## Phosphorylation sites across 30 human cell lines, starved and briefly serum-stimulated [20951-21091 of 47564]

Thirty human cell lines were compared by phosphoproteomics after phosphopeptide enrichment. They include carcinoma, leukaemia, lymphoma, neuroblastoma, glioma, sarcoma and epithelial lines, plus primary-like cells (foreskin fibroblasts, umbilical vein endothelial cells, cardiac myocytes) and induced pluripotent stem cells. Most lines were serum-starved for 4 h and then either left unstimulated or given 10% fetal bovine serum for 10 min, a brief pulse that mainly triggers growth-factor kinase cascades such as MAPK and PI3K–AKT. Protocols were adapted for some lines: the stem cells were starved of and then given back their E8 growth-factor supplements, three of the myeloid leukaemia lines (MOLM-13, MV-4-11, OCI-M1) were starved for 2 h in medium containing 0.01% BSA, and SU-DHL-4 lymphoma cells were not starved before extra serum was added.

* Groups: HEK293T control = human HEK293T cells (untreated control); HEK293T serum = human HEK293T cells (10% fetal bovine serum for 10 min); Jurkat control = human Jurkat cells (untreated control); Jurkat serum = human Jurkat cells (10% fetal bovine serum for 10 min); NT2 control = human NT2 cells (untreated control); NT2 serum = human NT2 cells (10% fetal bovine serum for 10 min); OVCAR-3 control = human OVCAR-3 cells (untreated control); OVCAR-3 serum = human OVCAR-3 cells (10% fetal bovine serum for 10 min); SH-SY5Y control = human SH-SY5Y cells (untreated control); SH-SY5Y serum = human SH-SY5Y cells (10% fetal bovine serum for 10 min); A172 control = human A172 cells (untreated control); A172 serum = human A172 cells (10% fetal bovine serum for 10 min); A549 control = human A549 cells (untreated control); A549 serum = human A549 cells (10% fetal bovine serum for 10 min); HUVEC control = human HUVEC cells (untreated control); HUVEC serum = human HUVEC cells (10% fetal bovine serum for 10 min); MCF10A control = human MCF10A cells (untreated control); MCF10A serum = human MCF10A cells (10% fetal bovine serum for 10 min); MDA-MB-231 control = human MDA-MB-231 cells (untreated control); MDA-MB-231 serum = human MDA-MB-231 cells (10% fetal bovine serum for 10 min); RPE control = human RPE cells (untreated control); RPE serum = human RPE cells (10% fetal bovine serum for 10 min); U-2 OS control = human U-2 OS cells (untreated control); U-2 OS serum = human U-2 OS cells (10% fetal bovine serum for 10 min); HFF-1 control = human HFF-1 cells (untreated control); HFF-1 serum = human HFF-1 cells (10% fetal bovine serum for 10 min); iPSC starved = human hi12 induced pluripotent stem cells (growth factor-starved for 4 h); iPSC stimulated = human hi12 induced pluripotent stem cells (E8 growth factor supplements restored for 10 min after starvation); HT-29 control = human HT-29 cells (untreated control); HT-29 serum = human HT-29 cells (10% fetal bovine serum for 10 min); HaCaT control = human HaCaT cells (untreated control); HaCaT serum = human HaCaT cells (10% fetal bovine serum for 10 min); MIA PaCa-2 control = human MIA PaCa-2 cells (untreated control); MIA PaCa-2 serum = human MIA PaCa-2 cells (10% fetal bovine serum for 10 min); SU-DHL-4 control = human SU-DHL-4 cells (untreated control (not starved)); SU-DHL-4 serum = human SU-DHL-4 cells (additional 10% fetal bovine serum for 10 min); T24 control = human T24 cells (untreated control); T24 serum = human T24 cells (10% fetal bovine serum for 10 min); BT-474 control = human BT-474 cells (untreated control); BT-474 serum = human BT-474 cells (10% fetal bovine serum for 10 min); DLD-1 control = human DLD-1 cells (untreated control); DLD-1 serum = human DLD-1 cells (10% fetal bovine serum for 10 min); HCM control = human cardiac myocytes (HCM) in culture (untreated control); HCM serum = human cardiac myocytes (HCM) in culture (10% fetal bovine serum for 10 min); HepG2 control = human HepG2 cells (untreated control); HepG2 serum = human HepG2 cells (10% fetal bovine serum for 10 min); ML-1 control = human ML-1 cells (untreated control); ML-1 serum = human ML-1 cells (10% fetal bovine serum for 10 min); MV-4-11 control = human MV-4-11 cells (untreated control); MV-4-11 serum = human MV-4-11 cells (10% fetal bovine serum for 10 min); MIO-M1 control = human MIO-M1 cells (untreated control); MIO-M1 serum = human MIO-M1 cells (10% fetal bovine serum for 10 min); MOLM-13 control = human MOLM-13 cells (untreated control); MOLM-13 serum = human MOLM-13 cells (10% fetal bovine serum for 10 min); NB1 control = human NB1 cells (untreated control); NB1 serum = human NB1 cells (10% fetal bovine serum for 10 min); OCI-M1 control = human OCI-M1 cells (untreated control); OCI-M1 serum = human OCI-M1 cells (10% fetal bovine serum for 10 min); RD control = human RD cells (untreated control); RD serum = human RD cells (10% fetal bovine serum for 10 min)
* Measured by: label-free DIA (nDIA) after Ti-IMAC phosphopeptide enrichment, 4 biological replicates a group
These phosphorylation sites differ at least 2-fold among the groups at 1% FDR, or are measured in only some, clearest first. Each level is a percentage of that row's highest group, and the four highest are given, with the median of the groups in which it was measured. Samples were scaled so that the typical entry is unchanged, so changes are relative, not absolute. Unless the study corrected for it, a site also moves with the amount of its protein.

* RFX7 S1225 – DNA-binding protein RFX7 [Q2KHR2]	SH-SY5Y control (100), U-2 OS control (92), SH-SY5Y serum (89), U-2 OS serum (75), median of 56 (46)
* MINK1 S763 – Misshapen-like kinase 1 [Q8N4C8]	MCF10A control (100), HFF-1 control (96), MCF10A serum (72), HFF-1 serum (64), median of 60 (17)
* MAP3K1 S252 – Mitogen-activated protein kinase kinase kinase 1 [Q13233]	SU-DHL-4 serum (100), SH-SY5Y control (88), SU-DHL-4 control (85), SH-SY5Y serum (57), median of 38 (9)
* PSMD1 T273 – 26S proteasome non-ATPase regulatory subunit 1 [Q99460]	HepG2 serum (100), HepG2 control (89), MIA PaCa-2 control (33), MIA PaCa-2 serum (33), median of 60 (21)
* CEP131 S308 – Centrosomal protein of 131 kDa [Q9UPN4]	Jurkat serum (100), Jurkat control (86), U-2 OS control (65), iPSC stimulated (61), median of 34 (40)
* TCF20 T1671 – Transcription factor 20 [Q9UGU0]	HT-29 control (100), HT-29 serum (98), SU-DHL-4 control (72), HaCaT control (70), median of 60 (26)
* NT5C3A S278 – Cytosolic 5'-nucleotidase 3A [Q9H0P0]	SU-DHL-4 control (100), SU-DHL-4 serum (98), OCI-M1 serum (79), OCI-M1 control (66), median of 18 (23)
* MRTFB S834 – Myocardin-related transcription factor B [Q9ULH7]	HEK293T serum (100), U-2 OS serum (71), Jurkat control (67), HFF-1 serum (65), median of 32 (16)
* RBM14 T231 – RNA-binding protein 14 [Q96PK6]	ML-1 serum (100), MIO-M1 serum (74), HCM serum (67), HFF-1 serum (65), median of 28 (7)
* BRCA1 S1239 – Breast cancer type 1 susceptibility protein [P38398]	SH-SY5Y control (100), MIO-M1 control (93), MIO-M1 serum (90), SH-SY5Y serum (89), median of 14 (62)
* SPAG1 S565 – Sperm-associated antigen 1 [Q07617]	MDA-MB-231 control (100), MDA-MB-231 serum (96), OVCAR-3 control (89), SU-DHL-4 control (78), median of 20 (32)
* CEP170B T542 – Centrosomal protein of 170 kDa protein B [Q9Y4F5]	DLD-1 serum (100), HFF-1 serum (93), HCM serum (87), HCM control (84), median of 50 (36)
* MYO1B S60 – Unconventional myosin-Ib [O43795]	MCF10A control (100), MCF10A serum (96), A549 control (65), HepG2 control (58), median of 26 (28)
* INO80 S1490 – Chromatin-remodeling ATPase INO80 [Q9ULG1]	SU-DHL-4 control (100), SU-DHL-4 serum (75), HaCaT serum (55), HaCaT control (51), median of 60 (21)
* RHBDF2 S313 – Inactive rhomboid protein 2 [Q6PJF5]	A172 serum (100), U-2 OS serum (51), HUVEC serum (40), MCF10A serum (38), median of 26 (5)
* SUPT20H S509 – Transcription factor SPT20 homolog [Q8NEM7]	SU-DHL-4 serum (100), SU-DHL-4 control (91), MDA-MB-231 serum (83), MOLM-13 serum (69), median of 30 (28)
* MMTAG2 S127 – Multiple myeloma tumor-associated protein 2 [Q9BU76]	HEK293T serum (100), HEK293T control (100), Jurkat serum (42), Jurkat control (34), median of 30 (14)
* ANKRD17 S2047 – Ankyrin repeat domain-containing protein 17 [O75179]	Jurkat serum (100), Jurkat control (98), MOLM-13 serum (51), MOLM-13 control (51), median of 60 (15)
* GSE1 S661 – Genetic suppressor element 1 [Q14687]	OCI-M1 control (100), OCI-M1 serum (49), iPSC starved (37), MOLM-13 control (33), median of 12 (9)
* MAP7D1 S70 – MAP7 domain-containing protein 1 [Q3KQU3]	HCM serum (100), HCM control (78), MIO-M1 serum (77), RD control (70), median of 60 (38)
* IKZF2 S375 – Zinc finger protein Helios [Q9UKS7]	Jurkat serum (100), Jurkat control (99), MCF10A control (42), SU-DHL-4 serum (41), median of 14 (9)
* GLCCI1 S480 – Glucocorticoid-induced transcript 1 protein [Q86VQ1]	SH-SY5Y control (100), SH-SY5Y serum (79), NB1 control (45), HEK293T control (38), median of 10 (26)
* UTP11 S241 – Probable U3 small nucleolar RNA-associated protein 11 [Q9Y3A2]	Jurkat control (100), OCI-M1 serum (99), OCI-M1 control (99), Jurkat serum (96), median of 58 (39)
* GON4L T1444 – GON-4-like protein [Q3T8J9]	NB1 serum (100), SH-SY5Y control (97), SH-SY5Y serum (94), NB1 control (89), median of 24 (23)
* NUAK1 S388 – NUAK family SNF1-like kinase 1 [O60285]	U-2 OS serum (100), NT2 control (82), A172 serum (75), A172 control (72), median of 30 (12)
* EPHB2 T585 – Ephrin type-B receptor 2 [P29323]	MIO-M1 serum (100), HUVEC serum (72), MIO-M1 control (61), SH-SY5Y control (32), median of 10 (3)
* NCAPH2 S308 – Condensin-2 complex subunit H2 [Q6IBW4]	T24 control (100), T24 serum (70), HaCaT serum (49), OVCAR-3 control (46), median of 22 (8)
* SRCIN1 S339 – SRC kinase signaling inhibitor 1 [Q9C0H9]	BT-474 serum (100), BT-474 control (85), SH-SY5Y control (4), SH-SY5Y serum (4), median of 8 (2)
* EIF2AK3 S1111 – Eukaryotic translation initiation factor 2-alpha kinase 3 [Q9NZJ5]	OVCAR-3 control (100), OVCAR-3 serum (84), SU-DHL-4 control (45), ML-1 serum (42), median of 26 (10)
* RAPGEF6 S1157 – Rap guanine nucleotide exchange factor 6 [Q8TEU7]	HFF-1 control (100), MDA-MB-231 control (45), ML-1 control (44), RPE control (44), median of 60 (22)
* CELSR2 S2648 – Cadherin EGF LAG seven-pass G-type receptor 2 [Q9HCU4]	OVCAR-3 control (100), HaCaT control (72), ML-1 control (72), OVCAR-3 serum (69), median of 32 (13)
* TNIK S680 – TRAF2 and NCK-interacting protein kinase [Q9UKE5]	HCM control (100), HCM serum (91), HT-29 control (87), HT-29 serum (86), median of 50 (35)
* KIF18B S639 – Kinesin-like protein KIF18B [Q86Y91]	NB1 control (100), iPSC starved (84), NB1 serum (83), iPSC stimulated (75), median of 50 (21)
* TIAM2 S1658 – Rho guanine nucleotide exchange factor TIAM2 [Q8IVF5]	U-2 OS serum (100), MDA-MB-231 control (61), MDA-MB-231 serum (51), A172 serum (47), median of 26 (21)
* HSPA9 T87 – Stress-70 protein, mitochondrial [P38646]	HepG2 control (100), HepG2 serum (95), OVCAR-3 control (69), A549 control (67), median of 50 (21)
* FAM117A S199 – Protein FAM117A [Q9C073]	MV-4-11 control (100), MV-4-11 serum (53), NT2 control (52), Jurkat serum (51), median of 22 (15)
* LSM12 T75 – Protein LSM12 [Q3MHD2]	HUVEC control (100), HUVEC serum (98), HFF-1 serum (80), HepG2 serum (73), median of 60 (29)
* MKI67 T1923 – Proliferation marker protein Ki-67 [P46013]	HaCaT serum (100), NB1 serum (98), MIA PaCa-2 serum (95), HaCaT control (86), median of 56 (46)
* SRSF7 S163 – Serine/arginine-rich splicing factor 7 [Q16629]	SU-DHL-4 serum (100), SU-DHL-4 control (87), Jurkat control (73), HEK293T control (59), median of 34 (15)
* SLC6A8 T42 – Sodium- and chloride-dependent creatine transporter 1 [P48029]	iPSC starved (100), iPSC stimulated (93), MCF10A control (90), MCF10A serum (89), median of 30 (11)
* DCLK2 S344 – Serine/threonine-protein kinase DCLK2 [Q8N568]	A172 control (100), A172 serum (84), NB1 control (32), NB1 serum (31), median of 10 (20)
* SRRM2 S1436 – Serine/arginine repetitive matrix protein 2 [Q9UQ35]	MIA PaCa-2 control (100), SU-DHL-4 serum (82), HEK293T control (69), SH-SY5Y control (60), median of 38 (27)
* HIC1 S270 – Hypermethylated in cancer 1 protein [Q14526]	RD serum (100), HCM serum (68), RD control (67), HCM control (64), median of 22 (4)
* PABIR2 S50 – PABIR family member 2 [Q7Z309]	HaCaT serum (100), T24 serum (84), HT-29 serum (78), T24 control (70), median of 60 (27)
* MED1 S1536 – Mediator of RNA polymerase II transcription subunit 1 [Q15648]	BT-474 control (100), BT-474 serum (78), A549 control (52), HaCaT control (46), median of 60 (24)
* SGIP1 S486 – SH3-containing GRB2-like protein 3-interacting protein 1 [Q9BQI5]	HFF-1 control (100), HFF-1 serum (94), SH-SY5Y serum (32), ML-1 serum (30), median of 12 (15)
* DOT1L S1008 – Histone-lysine N-methyltransferase, H3 lysine-79 specific [Q8TEK3]	OCI-M1 serum (100), SU-DHL-4 serum (99), OCI-M1 control (84), SU-DHL-4 control (68), median of 6 (68)
* POM121C S412 – Nuclear envelope pore membrane protein POM 121C [A8CG34]	HEK293T control (100), HEK293T serum (86), HFF-1 control (85), SU-DHL-4 control (80), median of 60 (41)
* KIF23 S889 – Kinesin-like protein KIF23 [Q02241]	HaCaT control (100), HaCaT serum (99), OVCAR-3 control (91), HCM control (83), median of 36 (42)
* ANKRD17 S2045 – Ankyrin repeat domain-containing protein 17 [O75179]	Jurkat serum (100), Jurkat control (98), HEK293T control (61), MOLM-13 serum (51), median of 60 (21)
* AURKB T64 – Aurora kinase B [Q96GD4]	OCI-M1 control (100), OCI-M1 serum (99), Jurkat serum (77), SU-DHL-4 control (61), median of 36 (23)
* TRIOBP S856 – TRIO and F-actin-binding protein [Q9H2D6]	ML-1 serum (100), NB1 serum (98), NB1 control (90), SH-SY5Y serum (81), median of 14 (31)
* PHACTR4 S118 – Phosphatase and actin regulator 4 [Q8IZ21]	NT2 control (100), SH-SY5Y control (59), HEK293T control (56), OVCAR-3 serum (50), median of 60 (14)
* STAT1 T54 – Signal transducer and activator of transcription 1-alpha/beta [P42224]	OCI-M1 serum (100), OCI-M1 control (76), MOLM-13 control (8), MOLM-13 serum (7), median of 8 (1)
* RACK1 T316 – Small ribosomal subunit protein RACK1 [P63244]	SH-SY5Y control (100), HepG2 control (88), HepG2 serum (87), OCI-M1 control (84), median of 60 (38)
* CCDC14 S374 – Coiled-coil domain-containing protein 14 [Q49A88]	iPSC starved (100), OVCAR-3 control (56), NT2 control (45), HEK293T control (43), median of 38 (8)
* TP53BP1 S1028 – TP53-binding protein 1 [Q12888]	NT2 control (100), SH-SY5Y control (89), T24 control (84), NT2 serum (79), median of 58 (35)
* TAF3 T794 – Transcription initiation factor TFIID subunit 3 [Q5VWG9]	SU-DHL-4 control (100), SU-DHL-4 serum (86), HepG2 control (86), HepG2 serum (63), median of 50 (21)
* FRYL S2272 – Protein furry homolog-like [O94915]	MDA-MB-231 serum (100), U-2 OS serum (92), U-2 OS control (89), HaCaT control (87), median of 60 (43)
* TOP2A S1377 – DNA topoisomerase 2-alpha [P11388]	iPSC stimulated (100), iPSC starved (92), T24 serum (66), A549 control (65), median of 52 (24)
* BRAF S729 – Serine/threonine-protein kinase B-raf [P15056]	SU-DHL-4 control (100), SU-DHL-4 serum (92), HT-29 serum (83), HT-29 control (79), median of 60 (15)
* ATP2B1 S1211 – Plasma membrane calcium-transporting ATPase 1 [P20020]	HFF-1 serum (100), NB1 serum (43), NB1 control (33), HepG2 serum (26), median of 10 (19)
* TJP1 S280 – Tight junction protein 1 [Q07157]	HUVEC serum (100), A172 serum (82), HUVEC control (66), T24 serum (48), median of 22 (24)
* TMEM41B T18 – Transmembrane protein 41B [Q5BJD5]	T24 control (100), HaCaT control (89), HaCaT serum (88), BT-474 serum (77), median of 52 (25)
* CHAF1B S429 – Chromatin assembly factor 1 subunit B [Q13112]	HEK293T control (100), NT2 control (100), Jurkat serum (98), Jurkat control (92), median of 58 (47)
* PCNP S119 – PEST proteolytic signal-containing nuclear protein [Q8WW12]	U-2 OS serum (100), iPSC stimulated (41), HUVEC serum (41), iPSC starved (15), median of 22 (7)
* PHIP T1480 – PH-interacting protein [Q8WWQ0]	MIA PaCa-2 serum (100), A549 control (84), SH-SY5Y control (63), OCI-M1 control (63), median of 24 (19)
* PLEKHG5 S846 and/or S851 and/or S855 – Pleckstrin homology domain-containing family G member 5 [O94827]	NT2 control (100), RPE control (86), ML-1 control (79), T24 serum (77), median of 30 (39)
* ZNF326 S131 – DBIRD complex subunit ZNF326 [Q5BKZ1]	SU-DHL-4 control (100), SU-DHL-4 serum (59), NT2 control (38), HEK293T control (37), median of 32 (16)
* PCGF6 S30 – Polycomb group RING finger protein 6 [Q9BYE7]	MV-4-11 serum (100), MV-4-11 control (95), HEK293T serum (89), OCI-M1 control (79), median of 32 (37)
* SHANK2 S1648 – SH3 and multiple ankyrin repeat domains protein 2 [Q9UPX8]	BT-474 serum (100), BT-474 control (80), NB1 control (23), NB1 serum (16), median of 10 (12)
* CTTN Y446 – Src substrate cortactin [Q14247]	iPSC stimulated (100), HUVEC control (77), HUVEC serum (76), OVCAR-3 control (74), median of 28 (13)
* MPHOSPH9 Y983 – M-phase phosphoprotein 9 [Q99550]	HEK293T control (100), SH-SY5Y control (53), RD control (38), MIO-M1 control (35), median of 26 (8)
* CLASP2 S955 – CLIP-associating protein 2 [O75122]	Jurkat control (100), SH-SY5Y control (90), Jurkat serum (84), NB1 control (80), median of 60 (29)
* CEP131 S453 – Centrosomal protein of 131 kDa [Q9UPN4]	A549 serum (100), A549 control (82), RPE control (74), SH-SY5Y serum (62), median of 58 (21)
* CLASP1 S695 – CLIP-associating protein 1 [Q7Z460]	SH-SY5Y control (100), SH-SY5Y serum (98), OVCAR-3 control (71), U-2 OS control (50), median of 32 (20)
* CHD9 S2075 and/or S2079 – Chromodomain-helicase-DNA-binding protein 9 [Q3L8U1]	SU-DHL-4 control (100), HaCaT serum (92), HaCaT control (92), A549 control (92), median of 36 (29)
* PRDM4 S198 – PR domain zinc finger protein 4 [Q9UKN5]	SH-SY5Y serum (100), SH-SY5Y control (81), BT-474 control (74), NB1 control (71), median of 32 (27)
* TTBK2 S407 – Tau-tubulin kinase 2 [Q6IQ55]	NB1 serum (100), A172 serum (92), T24 serum (84), NB1 control (80), median of 30 (40)
* MTA1 S386 – Metastasis-associated protein MTA1 [Q13330]	NT2 control (100), iPSC starved (96), iPSC stimulated (94), SH-SY5Y control (94), median of 60 (34)
* TALDO1 S144 and/or S145 and/or T146 – Transaldolase [P37837]	HFF-1 control (100), HFF-1 serum (75), HepG2 serum (58), HCM control (49), median of 20 (29)
* POP4 S10 – Ribonuclease P protein subunit p29 [O95707]	ML-1 serum (100), ML-1 control (73), HCM serum (67), HaCaT serum (58), median of 30 (17)
* NUP62 S2 – Nuclear pore glycoprotein p62 [P37198]	SH-SY5Y control (100), SH-SY5Y serum (94), Jurkat control (75), Jurkat serum (64), median of 50 (32)
* CLINT1 Y293 – Clathrin interactor 1 [Q14677]	MCF10A serum (100), A172 control (59), RPE control (56), ML-1 control (56), median of 48 (26)
* PPM1J S25 – Protein phosphatase 1J [Q5JR12]	NT2 control (100), NT2 serum (65), iPSC starved (50), iPSC stimulated (47), median of 20 (5)
* SRRM2 S1541 – Serine/arginine repetitive matrix protein 2 [Q9UQ35]	MV-4-11 serum (100), T24 serum (86), MIA PaCa-2 control (75), NT2 control (72), median of 36 (30)
* ARHGAP39 S286 – Rho GTPase-activating protein 39 [Q9C0H5]	BT-474 control (100), BT-474 serum (97), HFF-1 control (91), A549 control (85), median of 48 (41)
* PCNX1 T137 – Pecanex-like protein 1 [Q96RV3]	Jurkat control (100), Jurkat serum (73), U-2 OS serum (67), HCM control (55), median of 48 (16)
* DLG1 S598 – Disks large homolog 1 [Q12959]	HepG2 serum (100), A172 serum (83), HCM serum (62), HCM control (60), median of 46 (16)
* CELSR1 S3009 – Cadherin EGF LAG seven-pass G-type receptor 1 [Q9NYQ6]	HaCaT control (100), HaCaT serum (85), MIA PaCa-2 control (25), HEK293T control (18), median of 12 (12)
* ILDR2 S293 – Immunoglobulin-like domain-containing receptor 2 [Q71H61]	ML-1 control (100), ML-1 serum (60), MIO-M1 control (46), MIO-M1 serum (45), median of 10 (22)
* ARHGEF18 S1340 – Rho guanine nucleotide exchange factor 18 [Q6ZSZ5]	MV-4-11 serum (100), MV-4-11 control (55), MOLM-13 serum (46), MOLM-13 control (40), median of 36 (4)
* IFRD1 S14 – Interferon-related developmental regulator 1 [O00458]	MIO-M1 serum (100), SU-DHL-4 serum (90), SU-DHL-4 control (73), HepG2 serum (53), median of 20 (8)
* CEP192 S2250 – Centrosomal protein of 192 kDa [Q8TEP8]	HepG2 serum (100), SU-DHL-4 control (97), SU-DHL-4 serum (88), MOLM-13 control (87), median of 60 (30)
* POLM S372 – DNA-directed DNA/RNA polymerase mu [Q9NP87]	Jurkat serum (100), SU-DHL-4 control (73), Jurkat control (69), SU-DHL-4 serum (52), median of 10 (33)
* RABEP1 S377 – Rab GTPase-binding effector protein 1 [Q15276]	HFF-1 control (100), HCM control (87), MIA PaCa-2 serum (81), BT-474 control (68), median of 60 (24)
* PSMD14 S224 – 26S proteasome non-ATPase regulatory subunit 14 [O00487]	SU-DHL-4 serum (100), HUVEC serum (49), HUVEC control (34), SU-DHL-4 control (33), median of 22 (11)
* BLTP3B S752 – Bridge-like lipid transfer protein family member 3B [A0JNW5]	MV-4-11 control (100), MV-4-11 serum (90), MOLM-13 control (26), MOLM-13 serum (15), median of 14 (5)
* CRTC1 S48 – CREB-regulated transcription coactivator 1 [Q6UUV9]	NB1 control (100), HFF-1 control (92), HFF-1 serum (71), HEK293T control (64), median of 42 (27)
* PRKCG T655 – Protein kinase C gamma type [P05129]	OVCAR-3 control (100), OVCAR-3 serum (88), iPSC starved (45), iPSC stimulated (37), median of 20 (10)
* ATXN2 S863 – Ataxin-2 [Q99700]	HFF-1 serum (100), OVCAR-3 serum (76), Jurkat serum (72), HFF-1 control (65), median of 38 (32)
* TFEB S142 – Transcription factor EB [P19484]	SU-DHL-4 control (100), SU-DHL-4 serum (92), NB1 control (48), HepG2 control (30), median of 26 (11)
* MYBBP1A S1308 – Myb-binding protein 1A [Q9BQG0]	Jurkat control (100), OCI-M1 control (100), Jurkat serum (96), OCI-M1 serum (93), median of 60 (31)
* DCHS1 Y3003 – Protocadherin-16 [Q96JQ0]	HUVEC serum (100), HUVEC control (79), SH-SY5Y serum (42), SH-SY5Y control (13), median of 18 (5)
* GIT1 S561 – ARF GTPase-activating protein GIT1 [Q9Y2X7]	HUVEC control (100), ML-1 serum (78), HUVEC serum (75), RPE serum (55), median of 44 (16)
* JMJD6 S381 – Bifunctional arginine demethylase and lysyl-hydroxylase JMJD6 [Q6NYC1]	MV-4-11 control (100), MV-4-11 serum (94), DLD-1 serum (78), MCF10A serum (65), median of 20 (24)
* GOLGA4 T2154 – Golgin subfamily A member 4 [Q13439]	MIO-M1 control (100), MIO-M1 serum (63), OVCAR-3 control (59), OVCAR-3 serum (55), median of 26 (21)
* CNOT2 T93 – CCR4-NOT transcription complex subunit 2 [Q9NZN8]	T24 control (100), iPSC starved (86), iPSC stimulated (80), OVCAR-3 control (73), median of 60 (35)
* MEF2A S479 – Myocyte-specific enhancer factor 2A [Q02078]	RPE serum (100), HCM serum (93), SU-DHL-4 serum (64), HUVEC serum (48), median of 40 (10)
* TTBK2 S817 – Tau-tubulin kinase 2 [Q6IQ55]	NB1 control (100), NB1 serum (81), SH-SY5Y control (45), SH-SY5Y serum (43), median of 26 (8)
* CTNNA1 S304 – Catenin alpha-1 [P35221]	HEK293T control (100), HEK293T serum (91), MIA PaCa-2 control (41), RPE control (40), median of 18 (29)
* ESS2 T3 – Splicing factor ESS-2 homolog [Q96DF8]	MV-4-11 control (100), T24 control (93), MV-4-11 serum (89), A549 serum (83), median of 60 (36)
* WASHC2A S1169 – WASH complex subunit 2A [Q641Q2]	HFF-1 serum (100), HUVEC control (84), HUVEC serum (70), HCM serum (65), median of 60 (24)
* SUN2 S110 – SUN domain-containing protein 2 [Q9UH99]	MV-4-11 control (100), MV-4-11 serum (86), MOLM-13 control (38), SU-DHL-4 serum (35), median of 16 (6)
* NOP58 S502 – Nucleolar protein 58 [Q9Y2X3]	HepG2 serum (100), HepG2 control (89), SU-DHL-4 serum (83), RPE serum (73), median of 60 (31)
* VPS50 S559 – Syndetin [Q96JG6]	A172 serum (100), U-2 OS serum (65), A172 control (64), HUVEC serum (59), median of 30 (26)
* RRM1 S119 – Ribonucleoside-diphosphate reductase large subunit [P23921]	HT-29 control (100), HEK293T control (82), HEK293T serum (80), NT2 control (58), median of 22 (26)
* MATR3 S109 – Matrin-3 [P43243]	SH-SY5Y serum (100), MOLM-13 serum (98), MOLM-13 control (94), NT2 serum (85), median of 60 (33)
* NUAK1 S22 – NUAK family SNF1-like kinase 1 [O60285]	A172 serum (100), A172 control (92), HUVEC control (90), U-2 OS serum (84), median of 36 (22)
* MED25 S184 – Mediator of RNA polymerase II transcription subunit 25 [Q71SY5]	OCI-M1 control (100), OCI-M1 serum (91), SU-DHL-4 control (29), SU-DHL-4 serum (24), median of 8 (3)
* RFX5 S10 – DNA-binding protein RFX5 [P48382]	SU-DHL-4 serum (100), SU-DHL-4 control (98), HaCaT control (71), HaCaT serum (45), median of 20 (17)
* PLXNC1 S1363 – Plexin-C1 [O60486]	MV-4-11 serum (100), MV-4-11 control (59), BT-474 serum (<1), BT-474 control (<1)
* CDK12 S644 – Cyclin-dependent kinase 12 [Q9NYV4]	BT-474 control (100), HepG2 control (98), BT-474 serum (96), HepG2 serum (84), median of 60 (30)
* APC S1995 – Adenomatous polyposis coli protein [P25054]	HepG2 control (100), HepG2 serum (71), HEK293T serum (46), OVCAR-3 serum (39), median of 20 (9)
* NUP50 S296 – Nuclear pore complex protein Nup50 [Q9UKX7]	iPSC starved (100), iPSC stimulated (89), T24 control (74), HEK293T control (72), median of 60 (32)
* EFS S331 – Embryonal Fyn-associated substrate [O43281]	MIO-M1 serum (100), HaCaT serum (30), HaCaT control (20), SH-SY5Y serum (12), median of 14 (4)
* NIBAN2 S138 – Protein Niban 2 [Q96TA1]	HFF-1 control (100), MCF10A serum (80), HFF-1 serum (71), MCF10A control (66), median of 32 (20)
* NUP153 T369 – Nuclear pore complex protein Nup153 [P49790]	BT-474 control (100), MIO-M1 control (96), DLD-1 serum (91), MIO-M1 serum (91), median of 56 (22)
* PHLDB1 S1004 – Pleckstrin homology-like domain family B member 1 [Q86UU1]	A172 control (100), A172 serum (69), HCM control (68), HUVEC control (67), median of 26 (24)
* ULK1 S561 – Serine/threonine-protein kinase ULK1 [O75385]	DLD-1 serum (100), DLD-1 control (88), MDA-MB-231 control (2), MDA-MB-231 serum (<1)
* KLHL42 S171 – Kelch-like protein 42 [Q9P2K6]	NT2 serum (100), MCF10A control (69), U-2 OS serum (64), NT2 control (63), median of 60 (32)
* ARHGEF5 S517 – Rho guanine nucleotide exchange factor 5 [Q12774]	MCF10A serum (100), OVCAR-3 serum (79), MCF10A control (59), DLD-1 serum (34), median of 16 (22)
* MCRIP2 S61 – MAPK regulated corepressor interacting protein 2 [Q9BUT9]	OCI-M1 control (100), OCI-M1 serum (61), BT-474 control (53), BT-474 serum (51), median of 22 (22)
* DACT3 S505 – Dapper homolog 3 [Q96B18]	MIO-M1 control (100), HCM control (63), HFF-1 control (49), SH-SY5Y control (44), median of 18 (7)
* ASXL2 S146 – Putative Polycomb group protein ASXL2 [Q76L83]	HT-29 serum (100), MV-4-11 serum (93), HT-29 control (92), MV-4-11 control (86), median of 60 (30)
* CCDC71 S208 – Coiled-coil domain-containing protein 71 [Q8IV32]	DLD-1 control (100), NT2 control (93), SH-SY5Y control (89), DLD-1 serum (88), median of 42 (33)
* LRCH3 S352 – DISP complex protein LRCH3 [Q96II8]	ML-1 serum (100), T24 control (96), HCM control (94), SU-DHL-4 control (69), median of 40 (34)
* PAWR S10 – PRKC apoptosis WT1 regulator protein [Q96IZ0]	RPE serum (100), NT2 serum (58), RPE control (46), HUVEC serum (31), median of 18 (6)
* KIF26B S1040 – Kinesin-like protein KIF26B [Q2KJY2]	NB1 serum (100), NB1 control (44), SH-SY5Y serum (43), HFF-1 serum (27), median of 10 (5)
* NEFM S837 – Neurofilament medium polypeptide [P07197]	NB1 control (100), NB1 serum (94), HEK293T serum (34), HEK293T control (32), median of 12 (15)
* ANK3 S4290 – Ankyrin-3 [Q12955]	HCM control (100), HCM serum (83), iPSC stimulated (50), BT-474 control (44), median of 14 (10)